Human plasma lipids over four hours after a borage oil or control fat test meal

Healthy adults in a blinded, placebo-controlled crossover study ate a test meal containing either borage oil, which is rich in gamma-linolenic acid (GLA, 18:3 n-6), or a control fat blended from corn, safflower, sunflower and olive oils. Each person took each meal on separate days, and plasma was drawn before the meal and 2 and 4 hours after it. Lipids were extracted with methanol/MTBE and measured by reversed-phase LC-MS in positive ion mode on a QTOF instrument, one of several platforms compared in a cross-instrument validation. Meal fat reaches the blood mainly as triglycerides packaged in chylomicrons, so plasma triglycerides rise within hours of eating.

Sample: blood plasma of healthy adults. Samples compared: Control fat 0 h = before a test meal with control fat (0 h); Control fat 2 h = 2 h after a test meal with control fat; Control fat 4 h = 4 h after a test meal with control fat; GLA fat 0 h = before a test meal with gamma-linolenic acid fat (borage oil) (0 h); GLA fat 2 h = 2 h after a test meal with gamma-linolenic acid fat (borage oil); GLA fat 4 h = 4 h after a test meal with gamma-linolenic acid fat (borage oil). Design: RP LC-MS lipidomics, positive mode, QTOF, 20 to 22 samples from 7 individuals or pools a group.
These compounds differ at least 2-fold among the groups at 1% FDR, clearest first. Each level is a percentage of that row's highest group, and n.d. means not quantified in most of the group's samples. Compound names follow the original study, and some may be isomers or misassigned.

TG 54:8: Control fat 0 h = 2, Control fat 2 h = 2, Control fat 4 h = 2, GLA fat 0 h = 2, GLA fat 2 h = 100, GLA fat 4 h = 91; TG 54:9: Control fat 0 h = 1, Control fat 2 h = 1, Control fat 4 h = 2, GLA fat 0 h = 2, GLA fat 2 h = 92, GLA fat 4 h = 100; TG 48:5: Control fat 0 h = 2, Control fat 2 h = 18, Control fat 4 h = 11, GLA fat 0 h = 2, GLA fat 2 h = 100, GLA fat 4 h = 71; TG 42:2: Control fat 0 h = 2, Control fat 2 h = 100, Control fat 4 h = 58, GLA fat 0 h = 2, GLA fat 2 h = 87, GLA fat 4 h = 53; TG 58:4: Control fat 0 h = 4, Control fat 2 h = 5, Control fat 4 h = 5, GLA fat 0 h = 4, GLA fat 2 h = 100, GLA fat 4 h = 70; TG 48:6: Control fat 0 h = 4, Control fat 2 h = 5, Control fat 4 h = 4, GLA fat 0 h = 3, GLA fat 2 h = 100, GLA fat 4 h = 79; TG 60:4: Control fat 0 h = 4, Control fat 2 h = 12, Control fat 4 h = 9, GLA fat 0 h = 4, GLA fat 2 h = 100, GLA fat 4 h = 70; TG 48:4: Control fat 0 h = 3, Control fat 2 h = 90, Control fat 4 h = 57, GLA fat 0 h = 4, GLA fat 2 h = 100, GLA fat 4 h = 84; TG 60:5: Control fat 0 h = 6, Control fat 2 h = 9, Control fat 4 h = 10, GLA fat 0 h = 6, GLA fat 2 h = 89, GLA fat 4 h = 100; TG 60:6: Control fat 0 h = 8, Control fat 2 h = 10, Control fat 4 h = 8, GLA fat 0 h = 6, GLA fat 2 h = 100, GLA fat 4 h = 75; TG 42:3: Control fat 0 h = 4, Control fat 2 h = 35, Control fat 4 h = 23, GLA fat 0 h = 4, GLA fat 2 h = 100, GLA fat 4 h = 70; TG 42:1: Control fat 0 h = 5, Control fat 2 h = 100, Control fat 4 h = 61, GLA fat 0 h = 6, GLA fat 2 h = 55, GLA fat 4 h = 33; TG 60:3: Control fat 0 h = 5, Control fat 2 h = 42, Control fat 4 h = 32, GLA fat 0 h = 6, GLA fat 2 h = 100, GLA fat 4 h = 74; TG 58:5: Control fat 0 h = 8, Control fat 2 h = 12, Control fat 4 h = 11, GLA fat 0 h = 9, GLA fat 2 h = 100, GLA fat 4 h = 77; TG 58:3: Control fat 0 h = 6, Control fat 2 h = 45, Control fat 4 h = 31, GLA fat 0 h = 6, GLA fat 2 h = 100, GLA fat 4 h = 71; TG 44:2: Control fat 0 h = 5, Control fat 2 h = 100, Control fat 4 h = 64, GLA fat 0 h = 4, GLA fat 2 h = 79, GLA fat 4 h = 56; TG 62:4: Control fat 0 h = 8, Control fat 2 h = 16, Control fat 4 h = 14, GLA fat 0 h = 8, GLA fat 2 h = 100, GLA fat 4 h = 68; TG 46:2: Control fat 0 h = 5, Control fat 2 h = 100, Control fat 4 h = 63, GLA fat 0 h = 5, GLA fat 2 h = 86, GLA fat 4 h = 63; TG 54:7: Control fat 0 h = 6, Control fat 2 h = 17, Control fat 4 h = 13, GLA fat 0 h = 6, GLA fat 2 h = 100, GLA fat 4 h = 87; TG 46:3: Control fat 0 h = 7, Control fat 2 h = 61, Control fat 4 h = 40, GLA fat 0 h = 7, GLA fat 2 h = 100, GLA fat 4 h = 81; TG 48:3: Control fat 0 h = 5, Control fat 2 h = 100, Control fat 4 h = 60, GLA fat 0 h = 7, GLA fat 2 h = 65, GLA fat 4 h = 50; TG 46:5: Control fat 0 h = 15, Control fat 2 h = 24, Control fat 4 h = 19, GLA fat 0 h = 11, GLA fat 2 h = 100, GLA fat 4 h = 73; TG 58:2: Control fat 0 h = 9, Control fat 2 h = 69, Control fat 4 h = 46, GLA fat 0 h = 11, GLA fat 2 h = 100, GLA fat 4 h = 72; TG 50:6: Control fat 0 h = 11, Control fat 2 h = 38, Control fat 4 h = 30, GLA fat 0 h = 9, GLA fat 2 h = 100, GLA fat 4 h = 95.
TG 64:4: Control fat 0 h = 16, Control fat 2 h = 24, Control fat 4 h = 21, GLA fat 0 h = 19, GLA fat 2 h = 100, GLA fat 4 h = 72; TG 52:6: Control fat 0 h = 8, Control fat 2 h = 11, Control fat 4 h = 14, GLA fat 0 h = 10, GLA fat 2 h = 100, GLA fat 4 h = 94; TG 46:4: Control fat 0 h = 10, Control fat 2 h = 91, Control fat 4 h = 57, GLA fat 0 h = 12, GLA fat 2 h = 100, GLA fat 4 h = 75; TG 62:3: Control fat 0 h = 14, Control fat 2 h = 37, Control fat 4 h = 27, GLA fat 0 h = 14, GLA fat 2 h = 100, GLA fat 4 h = 67; TG 56:10: Control fat 0 h = 18, Control fat 2 h = 18, Control fat 4 h = 20, GLA fat 0 h = 19, GLA fat 2 h = 76, GLA fat 4 h = 100; TG 46:1: Control fat 0 h = 7, Control fat 2 h = 100, Control fat 4 h = 69, GLA fat 0 h = 8, GLA fat 2 h = 57, GLA fat 4 h = 39; TG 44:1: Control fat 0 h = 8, Control fat 2 h = 100, Control fat 4 h = 65, GLA fat 0 h = 8, GLA fat 2 h = 56, GLA fat 4 h = 42; TG 56:2: Control fat 0 h = 13, Control fat 2 h = 79, Control fat 4 h = 52, GLA fat 0 h = 14, GLA fat 2 h = 100, GLA fat 4 h = 72; TG 58:1: Control fat 0 h = 13, Control fat 2 h = 61, Control fat 4 h = 46, GLA fat 0 h = 13, GLA fat 2 h = 100, GLA fat 4 h = 70; TG 40:1: Control fat 0 h = 15, Control fat 2 h = 100, Control fat 4 h = 68, GLA fat 0 h = 18, GLA fat 2 h = 66, GLA fat 4 h = 41; LPC 18:3: Control fat 0 h = 28, Control fat 2 h = 29, Control fat 4 h = 27, GLA fat 0 h = 32, GLA fat 2 h = 61, GLA fat 4 h = 100; TG 50:5: Control fat 0 h = 10, Control fat 2 h = 30, Control fat 4 h = 25, GLA fat 0 h = 11, GLA fat 2 h = 91, GLA fat 4 h = 100; TG 56:3: Control fat 0 h = 17, Control fat 2 h = 54, Control fat 4 h = 37, GLA fat 0 h = 16, GLA fat 2 h = 100, GLA fat 4 h = 74; TG 56:1: Control fat 0 h = 16, Control fat 2 h = 100, Control fat 4 h = 67, GLA fat 0 h = 17, GLA fat 2 h = 81, GLA fat 4 h = 55; TG 56:4: Control fat 0 h = 21, Control fat 2 h = 40, Control fat 4 h = 36, GLA fat 0 h = 20, GLA fat 2 h = 100, GLA fat 4 h = 80; TG 54:6: Control fat 0 h = 13, Control fat 2 h = 50, Control fat 4 h = 34, GLA fat 0 h = 14, GLA fat 2 h = 100, GLA fat 4 h = 84; TG 59:3: Control fat 0 h = 14, Control fat 2 h = 100, Control fat 4 h = 73, GLA fat 0 h = 15, GLA fat 2 h = 83, GLA fat 4 h = 53; TG 44:0: Control fat 0 h = 19, Control fat 2 h = 100, Control fat 4 h = 60, GLA fat 0 h = 20, GLA fat 2 h = 85, GLA fat 4 h = 58; TG 56:9: Control fat 0 h = 22, Control fat 2 h = 30, Control fat 4 h = 27, GLA fat 0 h = 21, GLA fat 2 h = 81, GLA fat 4 h = 100; TG 52:5: Control fat 0 h = 15, Control fat 2 h = 31, Control fat 4 h = 25, GLA fat 0 h = 14, GLA fat 2 h = 88, GLA fat 4 h = 100; TG 60:2: Control fat 0 h = 26, Control fat 2 h = 100, Control fat 4 h = 68, GLA fat 0 h = 20, GLA fat 2 h = 94, GLA fat 4 h = 67; TG 54:4: Control fat 0 h = 27, Control fat 2 h = 100, Control fat 4 h = 76, GLA fat 0 h = 24, GLA fat 2 h = 61, GLA fat 4 h = 51; TG 40:0: Control fat 0 h = 34, Control fat 2 h = 100, Control fat 4 h = 68, GLA fat 0 h = 33, GLA fat 2 h = 86, GLA fat 4 h = 62; TG 54:5: Control fat 0 h = 22, Control fat 2 h = 100, Control fat 4 h = 64, GLA fat 0 h = 24, GLA fat 2 h = 73, GLA fat 4 h = 63.
TG 42:0: Control fat 0 h = 30, Control fat 2 h = 100, Control fat 4 h = 66, GLA fat 0 h = 31, GLA fat 2 h = 87, GLA fat 4 h = 62; TG 58:6: Control fat 0 h = 33, Control fat 2 h = 43, Control fat 4 h = 35, GLA fat 0 h = 37, GLA fat 2 h = 100, GLA fat 4 h = 89; TG 57:2: Control fat 0 h = 31, Control fat 2 h = 100, Control fat 4 h = 72, GLA fat 0 h = 28, GLA fat 2 h = 83, GLA fat 4 h = 52; TG 59:2: Control fat 0 h = 25, Control fat 2 h = 100, Control fat 4 h = 71, GLA fat 0 h = 29, GLA fat 2 h = 52, GLA fat 4 h = 39; TG 54:3: Control fat 0 h = 33, Control fat 2 h = 100, Control fat 4 h = 78, GLA fat 0 h = 33, GLA fat 2 h = 69, GLA fat 4 h = 50; TG 57:1: Control fat 0 h = 32, Control fat 2 h = 100, Control fat 4 h = 89, GLA fat 0 h = 41, GLA fat 2 h = 85, GLA fat 4 h = 65; PE 36:1: Control fat 0 h = 43, Control fat 2 h = 91, Control fat 4 h = 84, GLA fat 0 h = 60, GLA fat 2 h = 100, GLA fat 4 h = 78.

The most strongly varying triglycerides, such as TG 54:8 and TG 54:9, whose compositions fit three C18 chains carrying GLA (with one linoleic acid in TG 54:8), stay near baseline after the control meal but rise sharply after the borage oil meal and remain high at 4 h. Several shorter, more saturated triglycerides of 42–48 carbons, such as TG 42:1 and TG 44:2, rise after both meals, peaking at 2 h, so they likely reflect the meal as a whole rather than its test fat. The fatty acid chains are inferred from sum compositions and were not resolved individually. The 20–22 samples per group come from repeated test days in only 7 individuals, so they are not independent biological replicates.